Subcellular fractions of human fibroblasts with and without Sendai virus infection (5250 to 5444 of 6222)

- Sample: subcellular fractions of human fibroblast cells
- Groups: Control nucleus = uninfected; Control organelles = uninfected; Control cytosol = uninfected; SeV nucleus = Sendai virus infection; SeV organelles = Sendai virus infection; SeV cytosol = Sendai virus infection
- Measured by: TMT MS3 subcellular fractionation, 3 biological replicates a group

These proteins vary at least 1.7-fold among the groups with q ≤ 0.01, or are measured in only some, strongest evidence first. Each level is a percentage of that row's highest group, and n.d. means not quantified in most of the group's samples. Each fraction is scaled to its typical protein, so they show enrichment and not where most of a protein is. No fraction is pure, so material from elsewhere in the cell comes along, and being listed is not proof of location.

| Symbol | Name | Control nucleus | Control organelles | Control cytosol | SeV nucleus | SeV organelles | SeV cytosol |
| --- | --- | --- | --- | --- | --- | --- | --- |
| EIF4E | Eukaryotic translation initiation factor 4E | 47 | 100 | 67 | 44 | 96 | 74 |
| DENND6A | Protein DENND6A | 39 | 97 | 63 | 36 | 100 | 72 |
| EXOC7 | Exocyst complex component 7 | 71 | 100 | 47 | 69 | 97 | 45 |
| SP140L | Nuclear body protein SP140-like protein | 100 | 31 | 27 | 96 | 30 | 28 |
| MRPS18B | Small ribosomal subunit protein mS40 | 100 | 100 | 43 | 93 | 90 | 36 |
| GRWD1 | Glutamate-rich WD repeat-containing protein 1 | 53 | 43 | 86 | 57 | 41 | 100 |
| HAUS5 | HAUS augmin-like complex subunit 5 | 42 | 72 | 95 | 46 | 85 | 100 |
| CRELD2 | Protein disulfide isomerase CRELD2 | 87 | 100 | 43 | 84 | 97 | 45 |
| CDCA3 | Cell division cycle-associated protein 3 | 48 | 96 | 48 | 46 | 100 | 51 |
| MAML2 | Mastermind-like protein 2 | 100 | 35 | 37 | 96 | 34 | 38 |
| ACTR5 | Actin-related protein 5 | 100 | 40 | 65 | 90 | 34 | 65 |
| RCN1 | Reticulocalbin-1 | 84 | 98 | 48 | 80 | 100 | 47 |
| MCAT | Malonyl-CoA-acyl carrier protein transacylase, mitochondrial | 63 | 100 | 34 | 62 | 88 | 33 |
| ZZZ3 | ZZ-type zinc finger-containing protein 3 | 83 | 35 | 33 | 100 | 28 | 32 |
| DIAPH3 | Protein diaphanous homolog 3 | 47 | 85 | 67 | 48 | 100 | 62 |
| UGGT2 | UDP-glucose:glycoprotein glucosyltransferase 2 | 66 | 100 | 37 | 63 | 99 | 41 |
| SNAP29 | Synaptosomal-associated protein 29 | 40 | 69 | 98 | 42 | 73 | 100 |
| EMILIN2 | EMILIN-2 | 43 | 93 | 40 | 51 | 100 | 41 |
| MYO9A | Unconventional myosin-IXa | 43 | 56 | 89 | 42 | 57 | 100 |
| AP1S1 | AP-1 complex subunit sigma-1A | 43 | 87 | 100 | 39 | 83 | 96 |
| TECPR1 | Tectonin beta-propeller repeat-containing protein 1 | 30 | 39 | 94 | 31 | 42 | 100 |
| COMMD9 | COMM domain-containing protein 9 | 45 | 81 | 83 | 39 | 96 | 100 |
| PPIP5K2 | Inositol hexakisphosphate and diphosphoinositol-pentakisphosphate kinase 2 | 43 | 54 | 100 | 46 | 58 | 98 |
| CLN5 | Bis(monoacylglycero)phosphate synthase CLN5 | 51 | 100 | 38 | 44 | 98 | 42 |
| CTSZ | Cathepsin Z | 36 | 100 | 34 | 36 | 92 | 39 |
| SMAD4 | Mothers against decapentaplegic homolog 4 | 67 | 38 | 97 | 60 | 39 | 100 |
| RABL3 | Rab-like protein 3 | 72 | 100 | 42 | 75 | 95 | 38 |
| UBE2S | Ubiquitin-conjugating enzyme E2 S | 88 | 46 | 94 | 100 | 51 | 97 |
| VASP | Vasodilator-stimulated phosphoprotein | 93 | 100 | 51 | 94 | 98 | 53 |
| ZFP36 | mRNA decay activator protein ZFP36 | 33 | 25 | 44 | 52 | 81 | 100 |
| WDR20 | WD repeat-containing protein 20 | 54 | 87 | 41 | 51 | 100 | 40 |
| TRMU | Mitochondrial tRNA-specific 2-thiouridylase 1 | 87 | 100 | 39 | 82 | 98 | 39 |
| FBXO7 | F-box only protein 7 | 37 | 49 | 100 | 37 | 50 | 95 |
| RAB9A | Ras-related protein Rab-9A | 46 | 88 | 46 | 50 | 100 | 51 |
| KIAA0319L | Dyslexia-associated protein KIAA0319-like protein | 34 | 100 | 35 | 38 | 86 | 38 |
| TBC1D10B | TBC1 domain family member 10B | 59 | 96 | 49 | 54 | 100 | 42 |
| RPL6 | Large ribosomal subunit protein eL6 | 62 | 96 | 53 | 59 | 100 | 51 |
| TUT7 | Terminal uridylyltransferase 7 | 51 | 87 | 100 | 50 | 90 | 95 |
| NTM | Neurotrimin | 91 | 100 | 19 | 81 | 94 | 18 |
| ADAMTSL1 | ADAMTS-like protein 1 | 35 | 100 | 49 | 37 | 95 | 55 |
| MCL1 | Induced myeloid leukemia cell differentiation protein Mcl-1 | 47 | 59 | 29 | 74 | 100 | 27 |
| SIAE | Sialate O-acetylesterase | 43 | 100 | 29 | 35 | 91 | 36 |
| RPS11 | Small ribosomal subunit protein uS17 | 57 | 92 | 51 | 64 | 100 | 46 |
| SPC24 | Kinetochore protein Spc24 | 41 | 48 | 100 | 41 | 45 | 96 |
| ENTPD4 | Ectonucleoside triphosphate diphosphohydrolase 4 | 51 | 98 | 34 | 52 | 100 | 30 |
| PLK1 | Serine/threonine-protein kinase PLK1 | 72 | 100 | 49 | 84 | 97 | 44 |
| RAB11FIP2 | Rab11 family-interacting protein 2 | 41 | 95 | 94 | 43 | 100 | 98 |
| CHD9 | Chromodomain-helicase-DNA-binding protein 9 | 100 | 32 | 40 | 89 | 31 | 36 |
| PABPC4 | Polyadenylate-binding protein 4 | 46 | 97 | 59 | 47 | 100 | 57 |
| SKIC3 | Superkiller complex protein 3 | 46 | 100 | 49 | 46 | 93 | 46 |
| MAP1LC3B | Microtubule-associated protein 1 light chain 3 beta | 36 | 71 | 100 | 36 | 77 | 94 |
| CELF1 | CUGBP Elav-like family member 1 | 100 | 81 | 41 | 98 | 85 | 40 |
| UBL3 | Ubiquitin-like protein 3 | 33 | 100 | 30 | 31 | 93 | 21 |
| PIKFYVE | 1-phosphatidylinositol 3-phosphate 5-kinase | 40 | 91 | 94 | 38 | 84 | 100 |
| NDC80 | Kinetochore protein NDC80 homolog | 49 | 66 | 98 | 52 | 61 | 100 |
| FAM83G | Protein FAM83G | 36 | 57 | 100 | 35 | 54 | 88 |
| IGF2BP1 | Insulin-like growth factor 2 mRNA-binding protein 1 | 48 | 100 | 49 | 50 | 92 | 48 |
| ABCC4 | ATP-binding cassette sub-family C member 4 | 98 | 89 | 29 | 100 | 95 | 26 |
| TAB3 | TGF-beta-activated kinase 1 and MAP3K7-binding protein 3 | 42 | 57 | 100 | 40 | 55 | 99 |
| GCAT | 2-amino-3-ketobutyrate coenzyme A ligase, mitochondrial | 100 | 95 | 34 | 95 | 80 | 45 |
| KMT2D | Histone-lysine N-methyltransferase 2D | 100 | 42 | 63 | 95 | 37 | 56 |
| ADAM19 | Disintegrin and metalloproteinase domain-containing protein 19 | 60 | 86 | 34 | 61 | 100 | 36 |
| TXNRD2 | Thioredoxin reductase 2, mitochondrial | 100 | 91 | 39 | 98 | 100 | 42 |
| CD55 | Complement decay-accelerating factor | 62 | 97 | 34 | 63 | 100 | 36 |
| DHRS7B | Dehydrogenase/reductase SDR family member 7B | 70 | 100 | 29 | 72 | 86 | 32 |
| NCOA6 | Nuclear receptor coactivator 6 | 100 | 27 | 35 | 92 | 27 | 59 |
| SLIRP | SRA stem-loop-interacting RNA-binding protein, mitochondrial | 74 | 100 | 35 | 67 | 100 | 39 |
| RTN3 | Reticulon-3 | 68 | 100 | 42 | 70 | 100 | 43 |
| ECHDC1 | Ethylmalonyl-CoA decarboxylase | 49 | 100 | 80 | 47 | 86 | 90 |
| DIP2B | Disco-interacting protein 2 homolog B | 46 | 77 | 52 | 55 | 100 | 51 |
| UXT | Protein UXT | 40 | 87 | 68 | 36 | 100 | 63 |
| FOXM1 | Forkhead box protein M1 | 78 | 42 | 39 | 100 | 35 | 40 |
| COX7A2L | Cytochrome c oxidase subunit 7A2-like, mitochondrial | 66 | 100 | 26 | 65 | 87 | 30 |
| PTCD1 | Pentatricopeptide repeat-containing protein 1, mitochondrial | 77 | 100 | 39 | 71 | 82 | 32 |
| MRM3 | rRNA methyltransferase 3, mitochondrial | 85 | 95 | 31 | 83 | 100 | 32 |
| ANTXR1 | Anthrax toxin receptor 1 | 75 | 100 | 36 | 70 | 100 | 53 |
| CCNB1 | G2/mitotic-specific cyclin-B1 | 50 | 87 | 44 | 57 | 100 | 48 |
| POLR3E | DNA-directed RNA polymerase III subunit RPC5 | 85 | 43 | 78 | 100 | 42 | 85 |
| TNRC6C | Trinucleotide repeat-containing gene 6C protein | 40 | 56 | 100 | 35 | 60 | 80 |
| IBTK | Inhibitor of Bruton tyrosine kinase | 46 | 100 | 57 | 45 | 99 | 53 |
| XXYLT1 | Xyloside xylosyltransferase 1 | 65 | 100 | 23 | 66 | 94 | 23 |
| CDK19 | Cyclin-dependent kinase 19 | 98 | 41 | 52 | 100 | 34 | 57 |
| SCYL3 | Protein-associating with the carboxyl-terminal domain of ezrin | 38 | 64 | 100 | 37 | 89 | 75 |
| VPS53 | Vacuolar protein sorting-associated protein 53 homolog | 46 | 90 | 64 | 44 | 100 | 65 |
| DCUN1D5 | DCN1-like protein 5 | 100 | 32 | 80 | 94 | 41 | 88 |
| POSTN | Periostin | 41 | 85 | 46 | 40 | 100 | 48 |
| RAB2A | Ras-related protein Rab-2A | 33 | 100 | 33 | 44 | 79 | 38 |
| PLXNA2 | Plexin-A2 | 42 | 93 | 16 | 40 | 100 | 16 |
| SLAIN2 | SLAIN motif-containing protein 2 | 48 | 90 | 84 | 49 | 100 | 79 |
| PMPCB | Mitochondrial-processing peptidase subunit beta | 81 | 96 | 39 | 82 | 100 | 45 |
| WARS2 | Tryptophan--tRNA ligase, mitochondrial | 78 | 100 | 21 | 74 | 88 | 28 |
| ATAD2B | ATPase family AAA domain-containing protein 2B | 100 | 36 | 34 | 95 | 34 | 37 |
| ELMO1 | Engulfment and cell motility protein 1 | 41 | 95 | 41 | 41 | 100 | 46 |
| LRRC7 | Leucine-rich repeat-containing protein 7 | 54 | 100 | 20 | 56 | 98 | 20 |
| CCDC71L | Coiled-coil domain-containing protein 71L | 96 | 23 | 25 | 100 | 24 | 25 |
| MTSS2 | Protein MTSS 2 | 42 | 90 | 100 | 41 | 84 | 86 |
| DCP1A | mRNA-decapping enzyme 1A | 43 | 76 | 87 | 42 | 87 | 100 |
| MSANTD2 | Myb/SANT-like DNA-binding domain-containing protein 2 | 88 | 36 | 59 | 100 | 33 | 57 |
| COQ3 | Ubiquinone biosynthesis O-methyltransferase, mitochondrial | 65 | 100 | 38 | 59 | 95 | 33 |
| SRPK2 | SRSF protein kinase 2 | 45 | 100 | 52 | 48 | 96 | 58 |
| APOL6 | Apolipoprotein L6 | 20 | 30 | 19 | 87 | 100 | 21 |
| EPB41 | Protein 4.1 | 74 | 99 | 35 | 70 | 100 | 34 |
| SMAP1 | Stromal membrane-associated protein 1 | 45 | 74 | 100 | 43 | 71 | 99 |
| MAP1S | Microtubule-associated protein 1S | 48 | 100 | 96 | 46 | 98 | 93 |
| UPF1 | Regulator of nonsense transcripts 1 | 50 | 100 | 57 | 48 | 90 | 60 |
| TMED1 | Transmembrane emp24 domain-containing protein 1 | 51 | 97 | 36 | 56 | 100 | 37 |
| CCDC59 | Thyroid transcription factor 1-associated protein 26 | 89 | 33 | 54 | 100 | 28 | 43 |
| ETV6 | Transcription factor ETV6 | 100 | 17 | 25 | 84 | 17 | 16 |
| TWSG1 | Twisted gastrulation protein homolog 1 | 71 | 96 | 39 | 78 | 100 | 45 |
| LTBR | Tumor necrosis factor receptor superfamily member 3 | 67 | 98 | 23 | 68 | 100 | 21 |
| MRPS21 | Small ribosomal subunit protein bS21m | 74 | 100 | 34 | 72 | 85 | 30 |
| IQSEC1 | IQ motif and SEC7 domain-containing protein 1 | 42 | 61 | 100 | 45 | 61 | 93 |
| PTX3 | Pentraxin-related protein PTX3 | 31 | 45 | 35 | 64 | 100 | 48 |
| LRCH1 | Leucine-rich repeat and calponin homology domain-containing protein 1 | 49 | 98 | 54 | 47 | 100 | 61 |
| RPS5 | Small ribosomal subunit protein uS7 | 62 | 90 | 49 | 66 | 100 | 42 |
| KLHDC4 | Kelch domain-containing protein 4 | 27 | 58 | 93 | 25 | 61 | 100 |
| USP38 | Ubiquitin carboxyl-terminal hydrolase 38 | 53 | 46 | 100 | 38 | 48 | 95 |
| CCDC127 | Coiled-coil domain-containing protein 127 | 61 | 100 | 15 | 53 | 97 | 14 |
| COMMD2 | COMM domain-containing protein 2 | 46 | 100 | 73 | 42 | 94 | 67 |
| RPS19 | Small ribosomal subunit protein eS19 | 53 | 90 | 45 | 54 | 100 | 43 |
| MTFMT | Methionyl-tRNA formyltransferase, mitochondrial | 95 | 100 | 42 | 89 | 94 | 35 |
| TDRD3 | Tudor domain-containing protein 3 | 44 | 100 | 42 | 42 | 93 | 38 |
| AGO2 | Protein argonaute-2 | 50 | 100 | 50 | 49 | 96 | 49 |
| TMEM9B | Transmembrane protein 9B | 54 | 89 | 31 | 49 | 100 | 27 |
| CPQ | Carboxypeptidase Q | 41 | 98 | 37 | 41 | 100 | 38 |
| AP2S1 | AP-2 complex subunit sigma | 67 | 97 | 49 | 65 | 100 | 45 |
| TRIM4 | E3 ubiquitin-protein ligase TRIM4 | 64 | 100 | 34 | 56 | 95 | 35 |
| MAPKBP1 | Mitogen-activated protein kinase-binding protein 1 | 35 | 63 | 95 | 39 | 77 | 100 |
| CXXC5 | CXXC-type zinc finger protein 5 | 100 | 27 | 42 | 72 | 21 | 34 |
| SPICE1 | Spindle and centriole-associated protein 1 | 32 | 49 | 100 | 32 | 56 | 95 |
| NAA30 | N-alpha-acetyltransferase 30 | 42 | 100 | 56 | 36 | 99 | 50 |
| YTHDC2 | 3'-5' RNA helicase YTHDC2 | 43 | 90 | 71 | 40 | 100 | 74 |
| TTC5 | Tetratricopeptide repeat protein 5 | 45 | 81 | 100 | 47 | 86 | 95 |
| TERT | Telomerase reverse transcriptase | 100 | 50 | 77 | 76 | 42 | 65 |
| GAB2 | GRB2-associated-binding protein 2 | 22 | 26 | 97 | 28 | 29 | 100 |
| PEX11B | Peroxisomal membrane protein 11B | 54 | 96 | 17 | 58 | 100 | 19 |
| DHX34 | Probable ATP-dependent RNA helicase DHX34 | 95 | 31 | 47 | 100 | 34 | 44 |
| RMDN2 | Regulator of microtubule dynamics protein 2 | 86 | 96 | 40 | 83 | 100 | 42 |
| SKA3 | Spindle and kinetochore-associated protein 3 | 51 | 43 | 100 | 51 | 44 | 95 |
| BTBD2 | BTB/POZ domain-containing protein 2 | 41 | 85 | 100 | 43 | 73 | 97 |
| CDK1 | Cyclin-dependent kinase 1 | 45 | 56 | 99 | 48 | 67 | 100 |
| AGRN | Agrin | 68 | 84 | 41 | 94 | 100 | 45 |
| GAN | Gigaxonin | 29 | 30 | 100 | 32 | 25 | 98 |
| NDUFAF3 | NADH dehydrogenase [ubiquinone] 1 alpha subcomplex assembly factor 3 | 79 | 88 | 28 | 96 | 100 | 27 |
| GCC1 | GRIP and coiled-coil domain-containing protein 1 | 48 | 46 | 100 | 48 | 58 | 88 |
| TUBGCP6 | Gamma-tubulin complex component 6 | 45 | 100 | 52 | 41 | 92 | 46 |
| LDAH | Lipid droplet-associated hydrolase | 76 | 100 | 35 | 76 | 97 | 40 |
| AHNAK2 | Protein AHNAK2 | 53 | 69 | 100 | 48 | 66 | 93 |
| DDX1 | ATP-dependent RNA helicase DDX1 | 98 | 95 | 56 | 100 | 89 | 51 |
| ARMC8 | Armadillo repeat-containing protein 8 | 69 | 44 | 93 | 74 | 43 | 100 |
| DNAH5 | Dynein axonemal heavy chain 5 | 49 | 100 | 23 | 48 | 88 | 21 |
| NECAP1 | Adaptin ear-binding coat-associated protein 1 | 52 | 92 | 98 | 50 | 91 | 100 |
| VPS50 | Syndetin | 46 | 98 | 77 | 46 | 100 | 76 |
| WDR19 | WD repeat-containing protein 19 | 49 | 96 | 51 | 49 | 100 | 49 |
| MTPAP | Poly(A) RNA polymerase, mitochondrial | 81 | 100 | 35 | 78 | 93 | 35 |
| PURB | Transcriptional regulator protein Pur-beta | 49 | 100 | 68 | 51 | 96 | 65 |
| MSRB3 | Methionine-R-sulfoxide reductase B3 | 50 | 49 | 100 | 42 | 47 | 95 |
| GRAMD1A | Protein Aster-A | 73 | 95 | 35 | 68 | 100 | 34 |
| ABCB10 | ATP-binding cassette sub-family B member 10, mitochondrial | 82 | 86 | 39 | 82 | 100 | 33 |
| EIF3H | Eukaryotic translation initiation factor 3 subunit H | 49 | 97 | 94 | 49 | 89 | 100 |
| LOXL2 | Lysyl oxidase homolog 2 | 86 | 94 | 46 | 100 | 97 | 49 |
| SEH1L | Nucleoporin SEH1 | 100 | 62 | 54 | 97 | 59 | 52 |
| DENND10 | DENN domain-containing protein 10 | 46 | 92 | 56 | 42 | 100 | 59 |
| YTHDF2 | YTH domain-containing family protein 2 | 54 | 100 | 47 | 55 | 90 | 48 |
| PUM1 | Pumilio homolog 1 | 54 | 100 | 51 | 50 | 92 | 49 |
| RPS6KB2 | Ribosomal protein S6 kinase beta-2 | 44 | 56 | 100 | 42 | 58 | 99 |
| GALNT3 | Polypeptide N-acetylgalactosaminyltransferase 3 | 60 | 100 | 29 | 61 | 98 | 32 |
| ASCC3 | Activating signal cointegrator 1 complex subunit 3 | 48 | 100 | 63 | 49 | 98 | 66 |
| SIPA1L1 | Signal-induced proliferation-associated 1-like protein 1 | 100 | 67 | 35 | 96 | 68 | 39 |
| LRIG2 | Leucine-rich repeats and immunoglobulin-like domains protein 2 | 57 | 100 | 20 | 47 | 74 | 22 |
| EIF3B | Eukaryotic translation initiation factor 3 subunit B | 47 | 96 | 94 | 47 | 97 | 100 |
| KIAA0586 | Protein TALPID3 | 43 | 74 | 100 | 45 | 74 | 97 |
| ZDHHC20 | Palmitoyltransferase ZDHHC20 | 61 | 93 | 37 | 64 | 100 | 36 |
| RANBP10 | Ran-binding protein 10 | 79 | 40 | 100 | 82 | 42 | 98 |
| KATNB1 | Katanin p80 WD40 repeat-containing subunit B1 | 45 | 66 | 100 | 45 | 67 | 100 |
| POLR3C | DNA-directed RNA polymerase III subunit RPC3 | 100 | 39 | 75 | 91 | 41 | 89 |
| LATS1 | Serine/threonine-protein kinase LATS1 | 43 | 81 | 100 | 48 | 88 | 96 |
| CNOT7 | CCR4-NOT transcription complex subunit 7 | 48 | 88 | 55 | 46 | 100 | 55 |
| MAD2L1 | Mitotic spindle assembly checkpoint protein MAD2A | 49 | 41 | 100 | 50 | 42 | 88 |
| GALNS | N-acetylgalactosamine-6-sulfatase | 59 | 99 | 33 | 62 | 100 | 34 |
| FKRP | Ribitol 5-phosphate transferase FKRP | 56 | 100 | 30 | 55 | 87 | 22 |
| CLPTM1L | Lipid scramblase CLPTM1L | 97 | 84 | 29 | 98 | 100 | 24 |
| ATP6V1F | V-type proton ATPase subunit F | 43 | 48 | 100 | 43 | 58 | 87 |
| FUCA2 | Plasma alpha-L-fucosidase | 55 | 100 | 40 | 54 | 90 | 42 |
| ARPC3 | Actin-related protein 2/3 complex subunit 3 | 47 | 52 | 100 | 46 | 56 | 93 |
| RPLP2 | Large ribosomal subunit protein P2 | 46 | 100 | 49 | 47 | 93 | 47 |
| MRPS23 | Small ribosomal subunit protein mS23 | 71 | 100 | 32 | 75 | 72 | 37 |
| ARHGAP17 | Rho GTPase-activating protein 17 | 49 | 65 | 92 | 49 | 61 | 100 |
| TMEM181 | Transmembrane protein 181 | 45 | 92 | 25 | 42 | 100 | 26 |
| ENY2 | Transcription and mRNA export factor ENY2 | 100 | 29 | 72 | 99 | 27 | 70 |
| IGFBP3 | Insulin-like growth factor-binding protein 3 | 43 | 96 | 57 | 37 | 100 | 65 |
| FAM91A1 | Protein FAM91A1 | 43 | 93 | 67 | 41 | 100 | 67 |
| BBS7 | BBSome complex member BBS7 | 35 | 71 | 98 | 35 | 67 | 100 |
| FIBP | Acidic fibroblast growth factor intracellular-binding protein | 62 | 100 | 52 | 56 | 96 | 44 |
| ENTPD7 | Ectonucleoside triphosphate diphosphohydrolase 7 | 35 | 100 | 37 | 39 | 96 | 38 |